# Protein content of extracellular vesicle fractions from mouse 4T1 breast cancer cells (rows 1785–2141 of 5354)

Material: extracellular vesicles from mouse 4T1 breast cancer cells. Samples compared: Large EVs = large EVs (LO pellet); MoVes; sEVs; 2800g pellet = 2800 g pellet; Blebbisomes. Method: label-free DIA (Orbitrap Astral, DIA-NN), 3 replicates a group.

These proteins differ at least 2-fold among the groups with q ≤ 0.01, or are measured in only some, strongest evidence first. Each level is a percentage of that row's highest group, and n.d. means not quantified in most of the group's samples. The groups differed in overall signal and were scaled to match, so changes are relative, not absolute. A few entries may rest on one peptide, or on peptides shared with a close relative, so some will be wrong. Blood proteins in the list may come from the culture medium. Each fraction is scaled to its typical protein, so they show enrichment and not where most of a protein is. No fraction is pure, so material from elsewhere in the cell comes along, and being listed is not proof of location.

gene,name,Large EVs,MoVes,sEVs,2800g pellet,Blebbisomes
Suco,SUN domain-containing ossification factor,10,100,n.d.,23,28
Slc39a6,Zinc transporter ZIP6,39,38,100,45,12
Plat,Tissue-type plasminogen activator,100,46,70,87,13
Igsf9,Protein turtle homolog A,9,100,51,11,20
Cln5,Bis(monoacylglycero)phosphate synthase CLN5,11,100,6,12,19
Fars2,"Phenylalanine--tRNA ligase, mitochondrial",10,100,n.d.,26,95
Dipk1a,Divergent protein kinase domain 1A,11,100,16,66,37
Ddx20,Probable ATP-dependent RNA helicase DDX20,26,100,67,8,19
Scd2,Stearoyl-CoA desaturase 2,24,9,7,33,100
Cfb,Complement factor B,4,16,100,6,n.d.
Abhd16a,Phosphatidylserine lipase ABHD16A,37,n.d.,7,100,78
Smad3,Mothers against decapentaplegic homolog 3,49,13,100,23,33
Wdr77,Methylosome protein WDR77,68,16,54,100,35
Acvr1,Activin receptor type-1,8,22,100,7,9
Cemip2,Cell surface hyaluronidase,45,100,40,81,23
Hprt1,Hypoxanthine-guanine phosphoribosyltransferase,5,n.d.,15,n.d.,100
Commd3,COMM domain-containing protein 3,95,13,49,100,67
Sf3b3,Splicing factor 3B subunit 3,78,21,98,100,63
Mrpl4,Large ribosomal subunit protein uL4m,5,100,4,17,82
Cbr1,Carbonyl reductase [NADPH] 1,63,12,100,35,37
Nras,GTPase NRas,39,16,100,23,21
Strap,Serine-threonine kinase receptor-associated protein,73,17,100,45,49
Vps35,Vacuolar protein sorting-associated protein 35,100,17,58,67,73
Hdlbp,Vigilin,100,16,54,38,70
Anxa9,Annexin A9,54,9,100,57,n.d.
Lrp1,Prolow-density lipoprotein receptor-related protein 1,32,76,67,100,22
Dtx4,E3 ubiquitin-protein ligase DTX4,3,n.d.,100,n.d.,2
Blmh,Bleomycin hydrolase,58,100,21,78,20
Ndufb2,"NADH dehydrogenase [ubiquinone] 1 beta subcomplex subunit 2, mitochondrial",11,100,n.d.,44,67
Paics,Bifunctional phosphoribosylaminoimidazole carboxylase/phosphoribosylaminoimidazole succinocarboxamide synthetase,100,20,48,91,56
S100a16,Protein S100-A16,100,20,58,80,10
Sfn,14-3-3 protein sigma,71,100,18,60,81
Ipo4,Importin-4,100,17,33,94,64
Cavin1,Caveolae-associated protein 1,48,9,32,45,100
Tmem87a,Transmembrane protein 87A,33,72,19,100,30
Kif4,Chromosome-associated kinesin KIF4,32,18,9,11,100
Smim20,Small integral membrane protein 20,8,n.d.,9,16,100
Eml2,Echinoderm microtubule-associated protein-like 2,79,25,100,61,17
Cbx3,Chromobox protein homolog 3,73,11,100,53,39
Bcap31,B-cell receptor-associated protein 31,35,32,13,100,76
Sqstm1,Sequestosome-1,65,56,34,10,100
Sting1,Stimulator of interferon genes protein,36,16,16,100,41
Slc25a40,Mitochondrial glutathione transporter SLC25A40,15,92,n.d.,100,97
Cd47,Leukocyte surface antigen CD47,25,100,26,40,16
Syncrip,Heterogeneous nuclear ribonucleoprotein Q,100,22,53,61,71
Mix23,Protein MIX23,10,56,3,21,100
Stip1,Stress-induced-phosphoprotein 1,97,23,37,100,48
Prpf38b,Pre-mRNA-splicing factor 38B,100,7,86,59,31
Pisd,"Phosphatidylserine decarboxylase proenzyme, mitochondrial",4,17,4,8,100
Arl6ip1,ADP-ribosylation factor-like protein 6-interacting protein 1,29,41,11,60,100
Alad,Delta-aminolevulinic acid dehydratase,82,100,21,73,38
Hnrnpa1,Heterogeneous nuclear ribonucleoprotein A1,100,14,62,56,71
Csnk1g1,Casein kinase I isoform gamma-1,16,31,100,8,24
Aaas,Aladin,24,62,13,44,100
Rpl10,Large ribosomal subunit protein uL16,70,n.d.,100,66,18
Aldh16a1,Aldehyde dehydrogenase family 16 member A1,72,10,83,100,22
Golim4,Golgi integral membrane protein 4,14,100,15,69,28
Slc29a1,Equilibrative nucleoside transporter 1,22,72,100,21,32
Mto1,"5-taurinomethyluridine-[tRNA] synthase subunit MTO1, mitochondrial",6,57,n.d.,12,100
Extl3,Exostosin-like 3,13,100,13,54,16
Cep55,Centrosomal protein of 55 kDa,21,25,52,23,100
Mthfd2l,"Bifunctional methylenetetrahydrofolate dehydrogenase/cyclohydrolase 2, mitochondrial",7,100,n.d.,32,46
Hcfc1,Host cell factor 1,100,10,87,68,39
Tubal3,Tubulin alpha chain-like 3,75,6,68,50,100
Golt1b,Vesicle transport protein GOT1B,35,52,14,100,44
Slc22a23,Solute carrier family 22 member 23,43,57,100,58,17
Gatd1,Glutamine amidotransferase-like class 1 domain-containing protein 1,92,7,40,100,31
Slc35b2,Adenosine 3'-phospho 5'-phosphosulfate transporter 1,15,100,20,52,27
Esd,S-formylglutathione hydrolase,89,21,100,62,34
Ifrd1,Interferon-related developmental regulator 1,47,7,100,51,27
Psmd5,26S proteasome non-ATPase regulatory subunit 5,100,18,65,72,61
Ifi35,Interferon-induced 35 kDa protein homolog,96,10,33,100,18
Ipo7,Importin-7,69,20,58,58,100
Sh3glb1,Endophilin-B1,47,13,26,19,100
Pdxdc1,Pyridoxal-dependent decarboxylase domain-containing protein 1,100,14,57,37,62
Entpd5,Ectonucleoside triphosphate diphosphohydrolase 5,14,100,6,26,24
Sf3b2,Splicing factor 3B subunit 2,97,14,68,100,31
Timm10,Mitochondrial import inner membrane translocase subunit Tim10,11,24,n.d.,47,100
Naa50,N-alpha-acetyltransferase 50,100,18,67,54,62
Cldn4,Claudin-4,43,60,100,39,16
Chmp4c,Charged multivesicular body protein 4c,15,17,100,n.d.,9
Tep1,Telomerase protein component 1,12,10,100,17,6
Atad2,ATPase family AAA domain-containing protein 2,10,n.d.,100,8,17
Crebrf,CREB3 regulatory factor,11,100,4,14,31
Hnrnpc,Heterogeneous nuclear ribonucleoproteins C1/C2,100,14,84,71,57
Nif3l1,NIF3-like protein 1,75,61,15,100,95
Slc29a2,Equilibrative nucleoside transporter 2,27,63,100,32,16
Twnk,Twinkle mtDNA helicase,12,100,n.d.,17,88
Rap2c,Ras-related protein Rap-2c,23,14,100,8,22
St3gal2,"CMP-N-acetylneuraminate-beta-galactosamide-alpha-2,3-sialyltransferase 2",13,100,39,19,28
Rbbp4,Histone-binding protein RBBP4,85,16,100,67,42
Efr3a,Protein EFR3 homolog A,46,44,100,16,57
Capn7,Calpain-7,16,15,100,9,18
Ndufc2,NADH dehydrogenase [ubiquinone] 1 subunit C2,18,72,n.d.,85,100
Lrp5,Low-density lipoprotein receptor-related protein 5,11,47,100,14,22
Tsc22d2,TSC22 domain family protein 2,10,100,10,n.d.,23
Dnm2,Dynamin-2,100,19,59,53,79
Comp,Cartilage oligomeric matrix protein,9,n.d.,100,11,n.d.
Mtap,S-methyl-5'-thioadenosine phosphorylase,100,19,88,72,43
Iqgap1,Ras GTPase-activating-like protein IQGAP1,100,42,25,69,67
Dhrs13,Dehydrogenase/reductase SDR family member 13,88,45,9,93,100
Golga4,Golgin subfamily A member 4,89,n.d.,13,100,17
Oxnad1,Oxidoreductase NAD-binding domain-containing protein 1,17,56,10,21,100
Rab1a,Ras-related protein Rab-1A,100,14,44,59,43
Tlcd1,TLC domain-containing protein 1,32,100,8,91,62
Kpna3,Importin subunit alpha-4,60,61,18,100,81
Asl,Argininosuccinate lyase,100,18,33,91,32
Met,Hepatocyte growth factor receptor,15,100,61,21,31
B4galt4,"Beta-1,4-galactosyltransferase 4",8,100,35,37,16
Parp1,Poly [ADP-ribose] polymerase 1,100,16,98,82,35
Shmt1,"Serine hydroxymethyltransferase, cytosolic",73,20,100,47,24
Nup155,Nuclear pore complex protein Nup155,59,10,26,59,100
Snx17,Sorting nexin-17,29,40,100,13,34
Coq4,"Ubiquinone biosynthesis protein COQ4 homolog, mitochondrial",13,62,n.d.,46,100
Mapk14,Mitogen-activated protein kinase 14,47,n.d.,36,12,100
Parvb,Beta-parvin,27,24,100,6,28
Ext1,Exostosin-1,12,59,100,34,15
Mia2,Melanoma inhibitory activity protein 2,34,19,6,100,19
Tmed3,Transmembrane emp24 domain-containing protein 3,29,57,9,100,22
Mras,Ras-related protein M-Ras,40,17,100,25,13
Atp9b,Probable phospholipid-transporting ATPase IIB,44,10,24,100,31
F2r,Proteinase-activated receptor 1,12,28,100,15,24
Myo6,Unconventional myosin-VI,100,10,44,65,80
Sar1b,Small COPII coat GTPase SAR1B,100,8,41,51,100
Dctn3,Dynactin subunit 3,100,11,32,94,58
Btf3l4,Transcription factor BTF3 homolog 4,58,6,33,100,19
Bcl2,Apoptosis regulator Bcl-2,37,12,6,100,98
Smarce1,SWI/SNF-related matrix-associated actin-dependent regulator of chromatin subfamily E member 1,64,11,100,62,13
Myo9b,Unconventional myosin-IXb,46,19,100,13,32
Cotl1,Coactosin-like protein,50,100,23,25,86
Bltp2,Bridge-like lipid transfer protein family member 2,21,100,9,100,45
Erbb3,Receptor tyrosine-protein kinase erbB-3,17,100,15,11,8
Aqp1,Aquaporin-1,11,34,100,13,27
Cnih4,Protein cornichon homolog 4,36,34,12,64,100
Nt5e,5'-nucleotidase,39,98,100,26,24
Snrpd3,Small nuclear ribonucleoprotein Sm D3,100,19,68,93,38
Pycr3,Pyrroline-5-carboxylate reductase 3,65,11,21,100,21
Carm1,Histone-arginine methyltransferase CARM1,100,17,94,98,59
Arhgef39,Rho guanine nucleotide exchange factor 39,8,13,100,n.d.,25
Atf6b,Cyclic AMP-dependent transcription factor ATF-6 beta,8,84,20,13,100
Sntb2,Beta-2-syntrophin,70,17,100,20,49
Prpsap1,Phosphoribosyl pyrophosphate synthase-associated protein 1,60,9,44,100,36
Rnf149,E3 ubiquitin-protein ligase RNF149,11,67,100,12,27
Man1a2,"Mannosyl-oligosaccharide 1,2-alpha-mannosidase IB",19,100,19,76,26
Dcaf8,DDB1- and CUL4-associated factor 8,82,19,45,100,19
Sec13,Protein SEC13 homolog,100,14,84,100,63
Anxa3,Annexin A3,61,56,38,100,26
Cox5a,"Cytochrome c oxidase subunit 5A, mitochondrial",11,100,14,51,63
Blvrb,Flavin reductase (NADPH),28,10,100,22,9
Echdc1,Ethylmalonyl-CoA decarboxylase,66,100,13,92,82
Sco2,"Protein SCO2 homolog, mitochondrial",12,13,3,26,100
Nap1l1,Nucleosome assembly protein 1-like 1,54,17,28,100,39
Tns4,Tensin-4,16,12,100,10,16
Fam234a,Protein FAM234A,39,15,100,47,14
Hdhd3,Haloacid dehalogenase-like hydrolase domain-containing protein 3,24,100,13,62,93
Ddx21,Nucleolar RNA helicase 2,50,16,100,19,69
Sdf4,45 kDa calcium-binding protein,16,100,12,56,23
Arpc4,Actin-related protein 2/3 complex subunit 4,52,29,20,52,100
Nsf,Vesicle-fusing ATPase,100,19,67,34,71
Kif2a,Kinesin-like protein KIF2A,61,16,39,23,100
Mrpl54,Large ribosomal subunit protein mL54,7,77,n.d.,15,100
Gar1,H/ACA ribonucleoprotein complex subunit 1,61,n.d.,85,100,17
Nqo1,NAD(P)H dehydrogenase [quinone] 1,76,24,100,42,18
Tbc1d9b,TBC1 domain family member 9B,100,7,40,44,72
Copg1,Coatomer subunit gamma-1,100,12,66,72,65
Mrpl34,Large ribosomal subunit protein bL34m,6,95,n.d.,80,100
P2rx4,P2X purinoceptor 4,27,100,16,44,36
Add3,Gamma-adducin,73,17,46,100,47
Anln,Anillin,75,18,36,15,100
Steap3,Metalloreductase STEAP3,16,21,52,14,100
Eif4h,Eukaryotic translation initiation factor 4H,31,63,65,16,100
Cyth2,Cytohesin-2,71,46,100,11,82
Emc10,ER membrane protein complex subunit 10,9,100,n.d.,33,35
Snrpd2,Small nuclear ribonucleoprotein Sm D2,100,14,80,94,23
Commd10,COMM domain-containing protein 10,78,12,27,100,53
Marcks,Myristoylated alanine-rich C-kinase substrate,40,18,100,30,12
Timp3,Metalloproteinase inhibitor 3,9,n.d.,100,7,72
Abl2,Tyrosine-protein kinase ABL2,29,n.d.,100,7,25
B4galt7,"Beta-1,4-galactosyltransferase 7",15,100,15,42,38
Cox6a1,"Cytochrome c oxidase subunit 6A1, mitochondrial",14,n.d.,n.d.,7,100
Dlg1,Disks large homolog 1,32,75,100,23,31
Scamp3,Secretory carrier-associated membrane protein 3,39,16,63,100,60
Eno1,Alpha-enolase,97,22,57,100,54
Egfr,Epidermal growth factor receptor,9,100,9,13,36
Vps37a,Vacuolar protein sorting-associated protein 37A,22,20,100,10,21
Ap2s1,AP-2 complex subunit sigma,31,100,20,35,71
Sema3f,Semaphorin-3F,19,46,100,38,14
Tma7,Translation machinery-associated protein 7,30,100,91,16,76
Capn2,Calpain-2 catalytic subunit,100,20,42,65,59
Mettl26,Methyltransferase-like 26,100,12,93,43,28
Scara3,Scavenger receptor class A member 3,7,100,n.d.,20,21
Sbds,Ribosome maturation protein SBDS,100,11,95,69,75
Ppp2cb,Serine/threonine-protein phosphatase 2A catalytic subunit beta isoform,66,14,54,100,31
Stom,Stomatin,36,100,18,48,17
Tnfrsf12a,Tumor necrosis factor receptor superfamily member 12A,11,82,23,21,100
Nars2,Asparaginyl-tRNA synthetase,12,35,n.d.,29,100
Snd1,Staphylococcal nuclease domain-containing protein 1,100,16,63,40,79
Chmp2a,Charged multivesicular body protein 2a,22,31,100,16,20
Col8a1,Collagen alpha-1(VIII) chain,23,100,27,59,17
Abi1,Abl interactor 1,50,25,100,52,25
Slc39a10,Zinc transporter ZIP10,46,38,100,48,12
D17h6s53e,Uncharacterized protein C6orf47 homolog,31,100,13,62,63
Nsun2,RNA cytosine C(5)-methyltransferase NSUN2,48,16,65,19,100
Lipa,Lysosomal acid lipase/cholesteryl ester hydrolase,23,100,10,37,31
Eif4g2,Eukaryotic translation initiation factor 4 gamma 2,51,19,36,23,100
Camlg,Guided entry of tail-anchored proteins factor CAMLG,24,68,5,100,29
Txndc11,Thioredoxin domain-containing protein 11,10,100,6,25,23
FAM120A,Constitutive coactivator of PPAR-gamma-like protein 1,100,14,63,88,85
Mat2a,S-adenosylmethionine synthase isoform type-2,100,23,81,48,78
Eml4,Echinoderm microtubule-associated protein-like 4,100,11,58,100,27
Man1b1,"Endoplasmic reticulum mannosyl-oligosaccharide 1,2-alpha-mannosidase",24,100,20,64,31
Opa3,Optic atrophy 3 protein homolog,18,88,n.d.,83,100
Lrp6,Low-density lipoprotein receptor-related protein 6,13,40,100,24,18
Tbc1d17,TBC1 domain family member 17,66,14,41,100,44
Tgoln1,Trans-Golgi network integral membrane protein 1,27,24,6,100,n.d.
Hars1,"Histidine--tRNA ligase, cytoplasmic",75,100,23,76,74
Atp5pf,"ATP synthase peripheral stalk subunit F6, mitochondrial",20,68,n.d.,86,100
Notch1,Neurogenic locus notch homolog protein 1,13,29,100,28,19
Acp2,Lysosomal acid phosphatase,20,100,29,54,39
Npm3,Nucleoplasmin-3,100,10,70,74,46
Map1b,Microtubule-associated protein 1B,94,8,31,100,64
Eif4a3,Eukaryotic initiation factor 4A-III,65,11,100,24,96
Arhgap21,Rho GTPase-activating protein 21,62,n.d.,76,9,100
Cops6,COP9 signalosome complex subunit 6,100,19,60,89,49
Prune1,Exopolyphosphatase PRUNE1,100,13,76,48,46
Aurkb,Aurora kinase B,37,14,38,11,100
Dipk1b,Divergent protein kinase domain 1B,12,100,20,41,22
Tex10,Testis-expressed protein 10,12,n.d.,100,19,20
Vkorc1,Vitamin K epoxide reductase complex subunit 1,29,75,10,100,71
Snap23,Synaptosomal-associated protein 23,21,82,100,17,23
Psmd4,26S proteasome non-ATPase regulatory subunit 4,40,7,20,100,36
Pfdn1,Prefoldin subunit 1,100,20,30,83,48
Myo10,Unconventional myosin-X,10,29,100,n.d.,26
Tfb1m,"Dimethyladenosine transferase 1, mitochondrial",9,72,n.d.,31,100
Coa6,Cytochrome c oxidase assembly factor 6 homolog,7,25,n.d.,6,100
Smc4,Structural maintenance of chromosomes protein 4,100,13,95,57,78
Tkfc,Triokinase/FMN cyclase,100,13,50,67,33
Pttg1ip,Pituitary tumor-transforming gene 1 protein-interacting protein,19,100,33,29,28
Bst1,ADP-ribosyl cyclase/cyclic ADP-ribose hydrolase 2,100,67,87,76,20
Polg,DNA polymerase subunit gamma-1,7,100,n.d.,22,85
Dnase1l1,Deoxyribonuclease-1-like 1,62,21,100,95,15
Itgb6,Integrin beta-6,31,100,33,35,23
Get3,ATPase GET3,100,19,89,97,73
Chmp2b,Charged multivesicular body protein 2b,43,18,100,22,13
Nudt19,Acyl-coenzyme A diphosphatase NUDT19,15,66,n.d.,25,100
G3bp1,Ras GTPase-activating protein-binding protein 1,100,15,49,55,75
M6pr,Cation-dependent mannose-6-phosphate receptor,36,95,26,100,19
Hgs,Hepatocyte growth factor-regulated tyrosine kinase substrate,38,13,100,32,31
Fastkd5,"FAST kinase domain-containing protein 5, mitochondrial",8,41,n.d.,14,100
Scarf2,Scavenger receptor class F member 2,12,100,8,25,17
Anapc5,Anaphase-promoting complex subunit 5,41,13,100,34,31
Gpr107,Protein GPR107,28,100,16,84,22
Wars1,"Tryptophan--tRNA ligase, cytoplasmic",84,9,100,76,59
Taok1,Serine/threonine-protein kinase TAO1,44,36,100,15,37
Arl3,ADP-ribosylation factor-like protein 3,100,20,90,42,48
Mta2,Metastasis-associated protein MTA2,43,n.d.,100,29,19
Cops4,COP9 signalosome complex subunit 4,90,16,54,100,32
Selenbp2,Selenium-binding protein 2,14,n.d.,100,n.d.,6
Lama3,Laminin subunit alpha-3,27,61,100,20,38
Tbl2,Transducin beta-like protein 2,30,54,7,100,18
Mrpl33,Large ribosomal subunit protein bL33m,3,98,n.d.,29,100
Ddx18,ATP-dependent RNA helicase DDX18,54,9,100,54,69
Sart3,"Spliceosome associated factor 3, U4/U6 recycling protein",65,7,100,39,26
Ddrgk1,DDRGK domain-containing protein 1,28,n.d.,5,100,19
Pcbp2,Poly(rC)-binding protein 2,78,24,100,35,47
Rabggta,Geranylgeranyl transferase type-2 subunit alpha,100,21,39,96,34
Tctn2,Tectonic-2,43,100,8,68,29
Coq5,"2-methoxy-6-polyprenyl-1,4-benzoquinol methylase, mitochondrial",14,48,n.d.,36,100
Dusp14,Dual specificity protein phosphatase 14,17,15,100,12,23
Myo1b,Unconventional myosin-Ib,100,26,42,27,94
Fam53c,Protein FAM53C,18,100,72,27,10
Hrh1,Histamine H1 receptor,4,n.d.,48,100,n.d.
Eif3i,Eukaryotic translation initiation factor 3 subunit I,100,12,56,54,75
Mtif2,"Translation initiation factor IF-2, mitochondrial",15,100,6,27,90
Mlkl,Mixed lineage kinase domain-like protein,100,20,84,42,70
B3galt6,"Beta-1,3-galactosyltransferase 6",13,100,17,44,38
Rab11b,Ras-related protein Rab-11B,100,25,100,91,64
Gbf1,Golgi-specific brefeldin A-resistance guanine nucleotide exchange factor 1,92,11,39,35,100
Rhbdf1,Inactive rhomboid protein 1,18,100,58,20,18
P4ha2,Prolyl 4-hydroxylase subunit alpha-2,17,100,16,56,42
Pigr,Polymeric immunoglobulin receptor,36,10,7,100,n.d.
Sorcs2,VPS10 domain-containing receptor SorCS2,23,100,23,37,63
Ppa1,Inorganic pyrophosphatase,100,22,87,62,59
Slc27a4,Long-chain fatty acid transport protein 4,46,84,12,69,100
Slc25a19,Mitochondrial thiamine pyrophosphate carrier,10,62,11,47,100
Mrpl30,Large ribosomal subunit protein uL30m,6,100,n.d.,18,76
Dhrs9,Dehydrogenase/reductase SDR family member 9,58,n.d.,11,100,25
Arpc3,Actin-related protein 2/3 complex subunit 3,46,28,16,37,100
Pkd2,Polycystin-2,23,100,10,52,37
Dgcr2,Integral membrane protein DGCR2/IDD,7,38,100,16,21
Pfdn2,Prefoldin subunit 2,100,18,28,79,55
Tes,Testin,90,17,100,60,41
Papss1,Bifunctional 3'-phosphoadenosine 5'-phosphosulfate synthase 1,100,4,90,71,40
Dus2,tRNA-dihydrouridine(20) synthase [NAD(P)+]-like,22,100,20,12,18
Sidt2,SID1 transmembrane family member 2,30,100,19,47,44
Cnnm2,Metal transporter CNNM2,77,9,48,100,39
Hspa1b,Heat shock 70 kDa protein 1B,41,20,100,32,46
Npepl1,Probable aminopeptidase NPEPL1,94,23,15,100,18
Impdh2,Inosine-5'-monophosphate dehydrogenase 2,100,23,49,55,64
Il4r,Interleukin-4 receptor subunit alpha,9,100,41,9,18
Efnb1,Ephrin-B1,16,18,100,20,12
Itpripl2,"Inositol 1,4,5-trisphosphate receptor-interacting protein-like 2",11,29,52,100,35
Cdc42bpb,Serine/threonine-protein kinase MRCK beta,45,18,100,25,28
Ephb2,Ephrin type-B receptor 2,29,78,100,25,28
Cldn9,Claudin-9,6,27,100,20,19
Rdh14,Retinol dehydrogenase 14,40,28,11,100,70
Pitpnb,Phosphatidylinositol transfer protein beta isoform,36,100,23,69,77
Rpa1,Replication protein A 70 kDa DNA-binding subunit,41,10,100,25,37
Slc16a13,Monocarboxylate transporter 13,16,34,100,17,11
Ifrd2,Interferon-related developmental regulator 2,44,n.d.,100,49,20
Dhrsx,Polyprenol dehydrogenase,44,n.d.,11,64,100
Rab31,Ras-related protein Rab-31,50,18,100,33,31
Glod4,Glyoxalase domain-containing protein 4,42,100,21,41,35
Mterf4,"Transcription termination factor 4, mitochondrial",6,100,n.d.,28,93
Sdc2,Syndecan-2,14,20,100,14,77
Rab8a,Ras-related protein Rab-8A,50,24,100,38,38
Rxylt1,Ribitol-5-phosphate xylosyltransferase 1,5,100,11,49,13
Pusl1,tRNA pseudouridine synthase-like 1,7,81,n.d.,10,100
Rasa2,Ras GTPase-activating protein 2,33,31,100,15,25
Cltb,Clathrin light chain B,88,15,44,100,61
Gemin5,Gem-associated protein 5,49,12,100,38,41
Dnpep,Aspartyl aminopeptidase,81,35,45,100,24
Cops2,COP9 signalosome complex subunit 2,100,18,56,78,47
Hddc2,5'-deoxynucleotidase HDDC2,33,49,17,58,100
H2-D1,"H-2 class I histocompatibility antigen, D-D alpha chain",26,100,39,31,26
Yars2,"Tyrosine--tRNA ligase, mitochondrial",7,18,1,13,100
Slc6a8,Sodium- and chloride-dependent creatine transporter 1,14,30,100,15,14
Ppp3r1,Calcineurin subunit B type 1,56,10,22,100,29
Cnn2,Calponin-2,23,35,22,18,100
Vrk1,Serine/threonine-protein kinase VRK1,31,7,100,33,29
Wdr1,WD repeat-containing protein 1,41,100,26,25,45
Dcbld2,"Discoidin, CUB and LCCL domain-containing protein 2",15,100,76,30,20
Fahd2a,"Oxaloacetate tautomerase Fahd2a, mitochondrial",27,27,13,100,68
Rpp30,Ribonuclease P protein subunit p30,78,12,100,90,19
Mmab,Corrinoid adenosyltransferase MMAB,16,100,n.d.,52,74
Lrp12,Low-density lipoprotein receptor-related protein 12,n.d.,100,25,5,27
Mbd3,Methyl-CpG-binding domain protein 3,40,n.d.,100,31,11
Gapvd1,GTPase-activating protein and VPS9 domain-containing protein 1,100,21,73,58,79
Mrps5,Small ribosomal subunit protein uS5m,8,100,12,16,63
Wfs1,Wolframin,47,98,10,42,100
Cc2d1b,Coiled-coil and C2 domain-containing protein 1B,28,39,100,13,18
Nin,Ninein,n.d.,n.d.,8,n.d.,100
Smdt1,"Essential MCU regulator, mitochondrial",14,41,n.d.,69,100
Rab8b,Ras-related protein Rab-8B,38,17,100,28,20
Faf2,FAS-associated factor 2,81,28,14,100,95
Rps27l,Small ribosomal subunit protein eS27-like,90,n.d.,83,100,17
Slc31a1,High affinity copper uptake protein 1,14,100,87,40,38
Sf3b4,Splicing factor 3B subunit 4,73,9,59,100,45
Ddi2,Protein DDI1 homolog 2,100,11,86,68,54
Eif2b4,Translation initiation factor eIF2B subunit delta,100,10,66,65,51
Comt,Catechol O-methyltransferase,72,8,31,100,83
Vti1b,Vesicle transport through interaction with t-SNAREs homolog 1B,21,92,100,37,59
Fkbp7,Peptidyl-prolyl cis-trans isomerase FKBP7,8,100,n.d.,29,10
Cask,Peripheral plasma membrane protein CASK,43,32,100,22,40
Actbl2,Beta-actin-like protein 2,26,46,9,18,100
Jmjd8,JmjC domain-containing protein 8,8,100,n.d.,10,18
Tomm40l,Mitochondrial import receptor subunit TOM40B,16,100,n.d.,68,70